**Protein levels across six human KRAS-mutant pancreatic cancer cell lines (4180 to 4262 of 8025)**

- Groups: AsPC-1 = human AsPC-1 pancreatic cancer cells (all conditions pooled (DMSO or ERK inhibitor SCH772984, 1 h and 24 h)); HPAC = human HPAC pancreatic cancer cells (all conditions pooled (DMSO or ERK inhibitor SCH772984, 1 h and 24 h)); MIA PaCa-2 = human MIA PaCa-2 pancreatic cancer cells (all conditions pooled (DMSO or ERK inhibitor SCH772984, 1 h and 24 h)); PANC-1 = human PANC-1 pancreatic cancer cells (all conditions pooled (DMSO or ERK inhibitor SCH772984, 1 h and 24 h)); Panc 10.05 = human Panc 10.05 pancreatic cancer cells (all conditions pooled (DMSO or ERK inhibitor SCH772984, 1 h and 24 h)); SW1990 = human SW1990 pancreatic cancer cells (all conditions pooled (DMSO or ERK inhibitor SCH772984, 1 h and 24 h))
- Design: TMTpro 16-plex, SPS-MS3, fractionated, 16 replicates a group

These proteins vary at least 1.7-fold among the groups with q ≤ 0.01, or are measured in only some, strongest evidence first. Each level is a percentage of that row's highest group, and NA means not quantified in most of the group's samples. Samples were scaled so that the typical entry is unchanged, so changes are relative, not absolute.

- SNRK (SNF-related serine/threonine-protein kinase) [Q9NRH2]  AsPC-1 = 100, HPAC = 18, MIA PaCa-2 = NA, PANC-1 = NA, Panc 10.05 = NA, SW1990 = NA
- MARCKSL1 (MARCKS-related protein) [P49006]  AsPC-1 = 32, HPAC = 51, MIA PaCa-2 = 89, PANC-1 = 100, Panc 10.05 = 18, SW1990 = 47
- ADH5 (Alcohol dehydrogenase class-3) [P11766]  AsPC-1 = 100, HPAC = 46, MIA PaCa-2 = 18, PANC-1 = 21, Panc 10.05 = 49, SW1990 = 79
- IRAK2 (Interleukin-1 receptor-associated kinase-like 2) [O43187]  AsPC-1 = 18, HPAC = 100, MIA PaCa-2 = NA, PANC-1 = 38, Panc 10.05 = NA, SW1990 = 66
- MRPL32 (Large ribosomal subunit protein bL32m) [Q9BYC8]  AsPC-1 = 49, HPAC = 87, MIA PaCa-2 = 41, PANC-1 = 41, Panc 10.05 = 18, SW1990 = 100
- PTPRE (Receptor-type tyrosine-protein phosphatase epsilon) [P23469]  AsPC-1 = 18, HPAC = 100, MIA PaCa-2 = NA, PANC-1 = NA, Panc 10.05 = NA, SW1990 = 34
- MEN1 (Menin) [O00255]  AsPC-1 = 18, HPAC = 100, MIA PaCa-2 = 81, PANC-1 = 67, Panc 10.05 = 96, SW1990 = 36
- CIR1 (Corepressor interacting with RBPJ 1) [Q86X95]  AsPC-1 = 43, HPAC = 84, MIA PaCa-2 = 37, PANC-1 = 37, Panc 10.05 = 100, SW1990 = 18
- COA1 (Cytochrome c oxidase assembly factor 1 homolog) [Q9GZY4]  AsPC-1 = 72, HPAC = 46, MIA PaCa-2 = 79, PANC-1 = 29, Panc 10.05 = 100, SW1990 = 18
- ACVR2A (Activin receptor type-2A) [P27037]  AsPC-1 = 100, HPAC = 18, MIA PaCa-2 = NA, PANC-1 = NA, Panc 10.05 = NA, SW1990 = NA
- EPHA2 (Ephrin type-A receptor 2) [P29317]  AsPC-1 = 100, HPAC = 93, MIA PaCa-2 = 18, PANC-1 = 50, Panc 10.05 = 49, SW1990 = 33
- TMEM177 (Transmembrane protein 177) [Q53S58]  AsPC-1 = 23, HPAC = NA, MIA PaCa-2 = 100, PANC-1 = 18, Panc 10.05 = 37, SW1990 = 81
- PPTC7 (Protein phosphatase PTC7 homolog) [Q8NI37]  AsPC-1 = 100, HPAC = 18, MIA PaCa-2 = 31, PANC-1 = NA, Panc 10.05 = 34, SW1990 = 19
- CLOCK (Circadian locomoter output cycles protein kaput) [O15516]  AsPC-1 = 95, HPAC = 100, MIA PaCa-2 = 18, PANC-1 = NA, Panc 10.05 = 23, SW1990 = 61
- SREBF1 (Sterol regulatory element-binding protein 1) [P36956]  AsPC-1 = 100, HPAC = 27, MIA PaCa-2 = 55, PANC-1 = 87, Panc 10.05 = NA, SW1990 = 18
- ATF1 (Cyclic AMP-dependent transcription factor ATF-1) [P18846]  AsPC-1 = 99, HPAC = 73, MIA PaCa-2 = 34, PANC-1 = 60, Panc 10.05 = 100, SW1990 = 18
- NUDCD3 (NudC domain-containing protein 3) [Q8IVD9]  AsPC-1 = 18, HPAC = 48, MIA PaCa-2 = 72, PANC-1 = 64, Panc 10.05 = 100, SW1990 = 57
- SGPP1 (Sphingosine-1-phosphate phosphatase 1) [Q9BX95]  AsPC-1 = 30, HPAC = NA, MIA PaCa-2 = 100, PANC-1 = 18, Panc 10.05 = NA, SW1990 = 93
- TRAPPC6B (Trafficking protein particle complex subunit 6B) [Q86SZ2]  AsPC-1 = 77, HPAC = 100, MIA PaCa-2 = 46, PANC-1 = 71, Panc 10.05 = 18, SW1990 = 66
- PABIR1 (PPP2R1A-PPP2R2A-interacting phosphatase regulator 1) [Q96E09]  AsPC-1 = NA, HPAC = 16, MIA PaCa-2 = 100, PANC-1 = NA, Panc 10.05 = NA, SW1990 = NA
- SLC27A3 (Long-chain fatty acid transport protein 3) [Q5K4L6]  AsPC-1 = NA, HPAC = 18, MIA PaCa-2 = NA, PANC-1 = NA, Panc 10.05 = NA, SW1990 = 100
- PAN3 (PAN2-PAN3 deadenylation complex subunit PAN3) [Q58A45]  AsPC-1 = 18, HPAC = 21, MIA PaCa-2 = 60, PANC-1 = NA, Panc 10.05 = 100, SW1990 = 55
- TBCA (Tubulin-specific chaperone A) [O75347]  AsPC-1 = 18, HPAC = 32, MIA PaCa-2 = 100, PANC-1 = 73, Panc 10.05 = 63, SW1990 = 41
- MRPS26 (Small ribosomal subunit protein mS26) [Q9BYN8]  AsPC-1 = 100, HPAC = 90, MIA PaCa-2 = 18, PANC-1 = 32, Panc 10.05 = 31, SW1990 = 72
- PRKD2 (Serine/threonine-protein kinase D2) [Q9BZL6]  AsPC-1 = 18, HPAC = 97, MIA PaCa-2 = 29, PANC-1 = 34, Panc 10.05 = 55, SW1990 = 100
- OCIAD2 (OCIA domain-containing protein 2) [Q56VL3]  AsPC-1 = 81, HPAC = 100, MIA PaCa-2 = 18, PANC-1 = 33, Panc 10.05 = 71, SW1990 = 24
- RPS16 (Small ribosomal subunit protein uS9) [P62249]  AsPC-1 = 63, HPAC = 67, MIA PaCa-2 = 18, PANC-1 = 100, Panc 10.05 = 35, SW1990 = 20
- EIF2AK3 (Eukaryotic translation initiation factor 2-alpha kinase 3) [Q9NZJ5]  AsPC-1 = 18, HPAC = NA, MIA PaCa-2 = NA, PANC-1 = NA, Panc 10.05 = 100, SW1990 = 37
- HIBADH (3-hydroxyisobutyrate dehydrogenase, mitochondrial) [P31937]  AsPC-1 = 100, HPAC = 53, MIA PaCa-2 = 18, PANC-1 = 31, Panc 10.05 = 64, SW1990 = 37
- THTPA (Thiamine-triphosphatase) [Q9BU02]  AsPC-1 = 21, HPAC = 78, MIA PaCa-2 = 100, PANC-1 = 70, Panc 10.05 = 29, SW1990 = 18
- KIF20B (Kinesin-like protein KIF20B) [Q96Q89]  AsPC-1 = 100, HPAC = 65, MIA PaCa-2 = 18, PANC-1 = 19, Panc 10.05 = 59, SW1990 = 24
- APOOL (MICOS complex subunit MIC27) [Q6UXV4]  AsPC-1 = 100, HPAC = 29, MIA PaCa-2 = 59, PANC-1 = 71, Panc 10.05 = 68, SW1990 = 18
- NOL8 (Nucleolar protein 8) [Q76FK4]  AsPC-1 = 49, HPAC = 18, MIA PaCa-2 = 100, PANC-1 = 40, Panc 10.05 = 28, SW1990 = 36
- CASP10 (Caspase-10) [Q92851]  AsPC-1 = 97, HPAC = 43, MIA PaCa-2 = 33, PANC-1 = NA, Panc 10.05 = 100, SW1990 = 18
- PML (Protein PML) [P29590]  AsPC-1 = 31, HPAC = 18, MIA PaCa-2 = 22, PANC-1 = 23, Panc 10.05 = 100, SW1990 = 72
- FABP5 (Fatty acid-binding protein 5) [Q01469]  AsPC-1 = 18, HPAC = 100, MIA PaCa-2 = 22, PANC-1 = 39, Panc 10.05 = 58, SW1990 = 86
- TASOR2 (Protein TASOR 2) [Q5VWN6]  AsPC-1 = 18, HPAC = 37, MIA PaCa-2 = 100, PANC-1 = 28, Panc 10.05 = 33, SW1990 = 75
- TSEN15 (tRNA-splicing endonuclease subunit Sen15) [Q8WW01]  AsPC-1 = 100, HPAC = 76, MIA PaCa-2 = 22, PANC-1 = 66, Panc 10.05 = 43, SW1990 = 18
- ZNF830 (Zinc finger protein 830) [Q96NB3]  AsPC-1 = 18, HPAC = 67, MIA PaCa-2 = 100, PANC-1 = 67, Panc 10.05 = 72, SW1990 = 39
- HJURP (Holliday junction recognition protein) [Q8NCD3]  AsPC-1 = 52, HPAC = 58, MIA PaCa-2 = 55, PANC-1 = 100, Panc 10.05 = 65, SW1990 = 18
- DHTKD1 (2-oxoadipate dehydrogenase complex component E1) [Q96HY7]  AsPC-1 = 81, HPAC = 46, MIA PaCa-2 = 100, PANC-1 = 18, Panc 10.05 = 46, SW1990 = 27
- NADK2 (NAD kinase 2, mitochondrial) [Q4G0N4]  AsPC-1 = 47, HPAC = 100, MIA PaCa-2 = 39, PANC-1 = 28, Panc 10.05 = 18, SW1990 = 32
- TXNL4A (Thioredoxin-like protein 4A) [P83876]  AsPC-1 = 79, HPAC = 69, MIA PaCa-2 = 89, PANC-1 = 100, Panc 10.05 = 84, SW1990 = 18
- DDAH1 (N(G),N(G)-dimethylarginine dimethylaminohydrolase 1) [O94760]  AsPC-1 = 53, HPAC = 29, MIA PaCa-2 = 18, PANC-1 = 100, Panc 10.05 = 53, SW1990 = 66
- ARL6IP1 (ADP-ribosylation factor-like protein 6-interacting protein 1) [Q15041]  AsPC-1 = 100, HPAC = 18, MIA PaCa-2 = 29, PANC-1 = 20, Panc 10.05 = 53, SW1990 = 36
- RMDN1 (Regulator of microtubule dynamics protein 1) [Q96DB5]  AsPC-1 = 88, HPAC = 85, MIA PaCa-2 = 18, PANC-1 = 51, Panc 10.05 = 100, SW1990 = 30
- GCLM (Glutamate--cysteine ligase regulatory subunit) [P48507]  AsPC-1 = 18, HPAC = 46, MIA PaCa-2 = 100, PANC-1 = 44, Panc 10.05 = 79, SW1990 = 44
- ANTKMT (Adenine nucleotide translocase lysine N-methyltransferase) [Q9BQD7]  AsPC-1 = 100, HPAC = NA, MIA PaCa-2 = NA, PANC-1 = 25, Panc 10.05 = 21, SW1990 = 18
- STAU2 (Double-stranded RNA-binding protein Staufen homolog 2) [Q9NUL3]  AsPC-1 = 18, HPAC = 100, MIA PaCa-2 = 42, PANC-1 = 53, Panc 10.05 = 36, SW1990 = 25
- PPP1R9B (Neurabin-2) [Q96SB3]  AsPC-1 = 29, HPAC = 18, MIA PaCa-2 = 100, PANC-1 = 50, Panc 10.05 = 25, SW1990 = 66
- KIFAP3 (Kinesin-associated protein 3) [Q92845]  AsPC-1 = 75, HPAC = 18, MIA PaCa-2 = 58, PANC-1 = 100, Panc 10.05 = 38, SW1990 = 50
- EXOC7 (Exocyst complex component 7) [Q9UPT5]  AsPC-1 = 18, HPAC = 41, MIA PaCa-2 = 100, PANC-1 = 49, Panc 10.05 = 53, SW1990 = 50
- TP53BP1 (TP53-binding protein 1) [Q12888]  AsPC-1 = 18, HPAC = 52, MIA PaCa-2 = 52, PANC-1 = 100, Panc 10.05 = 25, SW1990 = 29
- SPRY4 (Protein sprouty homolog 4) [Q9C004]  AsPC-1 = 35, HPAC = 37, MIA PaCa-2 = 100, PANC-1 = 43, Panc 10.05 = 13, SW1990 = 85
- PI4K2B (Phosphatidylinositol 4-kinase type 2-beta) [Q8TCG2]  AsPC-1 = 33, HPAC = 38, MIA PaCa-2 = 69, PANC-1 = 18, Panc 10.05 = 100, SW1990 = 22
- PTER (N-acetyltaurine hydrolase) [Q96BW5]  AsPC-1 = 100, HPAC = 33, MIA PaCa-2 = 76, PANC-1 = 33, Panc 10.05 = 26, SW1990 = 18
- RALA (Ras-related protein Ral-A) [P11233]  AsPC-1 = 100, HPAC = 62, MIA PaCa-2 = 18, PANC-1 = 34, Panc 10.05 = 46, SW1990 = 95
- ZCCHC8 (Zinc finger CCHC domain-containing protein 8) [Q6NZY4]  AsPC-1 = 93, HPAC = 32, MIA PaCa-2 = 48, PANC-1 = 77, Panc 10.05 = 100, SW1990 = 18
- ULBP3 (UL16-binding protein 3) [Q9BZM4]  AsPC-1 = 100, HPAC = NA, MIA PaCa-2 = 29, PANC-1 = NA, Panc 10.05 = NA, SW1990 = 18
- NKTR (NK-tumor recognition protein) [P30414]  AsPC-1 = 19, HPAC = 27, MIA PaCa-2 = 42, PANC-1 = 100, Panc 10.05 = 19, SW1990 = 60
- MTG1 (Mitochondrial ribosome-associated GTPase 1) [Q9BT17]  AsPC-1 = 38, HPAC = 100, MIA PaCa-2 = 62, PANC-1 = 56, Panc 10.05 = 51, SW1990 = 19
- NEDD4L (E3 ubiquitin-protein ligase NEDD4-like) [Q96PU5]  AsPC-1 = 25, HPAC = 65, MIA PaCa-2 = 19, PANC-1 = 48, Panc 10.05 = 100, SW1990 = 34
- AVEN (Cell death regulator Aven) [Q9NQS1]  AsPC-1 = 37, HPAC = 42, MIA PaCa-2 = 19, PANC-1 = 63, Panc 10.05 = 100, SW1990 = 64
- ELMO3 (Engulfment and cell motility protein 3) [Q96BJ8]  AsPC-1 = 100, HPAC = 25, MIA PaCa-2 = NA, PANC-1 = NA, Panc 10.05 = 26, SW1990 = 19
- PEAK1 (Inactive tyrosine-protein kinase PEAK1) [Q9H792]  AsPC-1 = 90, HPAC = 37, MIA PaCa-2 = 19, PANC-1 = 100, Panc 10.05 = NA, SW1990 = 61
- ISG20 (Interferon-stimulated gene 20 kDa protein) [Q96AZ6]  AsPC-1 = 100, HPAC = NA, MIA PaCa-2 = NA, PANC-1 = 14, Panc 10.05 = 23, SW1990 = 79
- FHL1 (Four and a half LIM domains protein 1) [Q13642]  AsPC-1 = 19, HPAC = NA, MIA PaCa-2 = 25, PANC-1 = 29, Panc 10.05 = 25, SW1990 = 100
- RNF39 (RING finger protein 39) [Q9H2S5]  AsPC-1 = 65, HPAC = 100, MIA PaCa-2 = NA, PANC-1 = NA, Panc 10.05 = 34, SW1990 = 19
- ELMO1 (Engulfment and cell motility protein 1) [Q92556]  AsPC-1 = NA, HPAC = 100, MIA PaCa-2 = NA, PANC-1 = NA, Panc 10.05 = NA, SW1990 = 19
- OGT (UDP-N-acetylglucosamine--peptide N-acetylglucosaminyltransferase 110 kDa subunit) [O15294]  AsPC-1 = 74, HPAC = 58, MIA PaCa-2 = 86, PANC-1 = 74, Panc 10.05 = 100, SW1990 = 19
- PNO1 (RNA-binding protein PNO1) [Q9NRX1]  AsPC-1 = 46, HPAC = 53, MIA PaCa-2 = 100, PANC-1 = 19, Panc 10.05 = 76, SW1990 = 45
- ZDHHC18 (Palmitoyltransferase ZDHHC18) [Q9NUE0]  AsPC-1 = NA, HPAC = NA, MIA PaCa-2 = 17, PANC-1 = NA, Panc 10.05 = 100, SW1990 = NA
- REEP4 (Receptor expression-enhancing protein 4) [Q9H6H4]  AsPC-1 = 100, HPAC = 33, MIA PaCa-2 = 92, PANC-1 = 19, Panc 10.05 = 71, SW1990 = 80
- RHOA (Transforming protein RhoA) [P61586]  AsPC-1 = 29, HPAC = 52, MIA PaCa-2 = 19, PANC-1 = 19, Panc 10.05 = 34, SW1990 = 100
- KRTCAP3 (Keratinocyte-associated protein 3) [Q53RY4]  AsPC-1 = NA, HPAC = 100, MIA PaCa-2 = NA, PANC-1 = NA, Panc 10.05 = 13, SW1990 = NA
- CHCHD10 (Coiled-coil-helix-coiled-coil-helix domain-containing protein 10, mitochondrial) [Q8WYQ3]  AsPC-1 = 13, HPAC = NA, MIA PaCa-2 = 100, PANC-1 = NA, Panc 10.05 = NA, SW1990 = NA
- FRRS1 (Ferric-chelate reductase 1) [Q6ZNA5]  AsPC-1 = 94, HPAC = 100, MIA PaCa-2 = NA, PANC-1 = 19, Panc 10.05 = NA, SW1990 = NA
- POLR1H (DNA-directed RNA polymerase I subunit RPA12) [Q9P1U0]  AsPC-1 = 25, HPAC = NA, MIA PaCa-2 = 35, PANC-1 = NA, Panc 10.05 = 100, SW1990 = 19
- IFI44 (Interferon-induced protein 44) [Q8TCB0]  AsPC-1 = NA, HPAC = 9, MIA PaCa-2 = NA, PANC-1 = NA, Panc 10.05 = NA, SW1990 = 100
- RNF141 (RING finger protein 141) [Q8WVD5]  AsPC-1 = 19, HPAC = 100, MIA PaCa-2 = 76, PANC-1 = 64, Panc 10.05 = 62, SW1990 = NA
- SF1 (Splicing factor 1) [Q15637]  AsPC-1 = 19, HPAC = 100, MIA PaCa-2 = 23, PANC-1 = 24, Panc 10.05 = 25, SW1990 = 24
- SNAPIN (SNARE-associated protein Snapin) [O95295]  AsPC-1 = 63, HPAC = 22, MIA PaCa-2 = 67, PANC-1 = 100, Panc 10.05 = 61, SW1990 = 19
- OXNAD1 (Oxidoreductase NAD-binding domain-containing protein 1) [Q96HP4]  AsPC-1 = 88, HPAC = 19, MIA PaCa-2 = 100, PANC-1 = 38, Panc 10.05 = 20, SW1990 = NA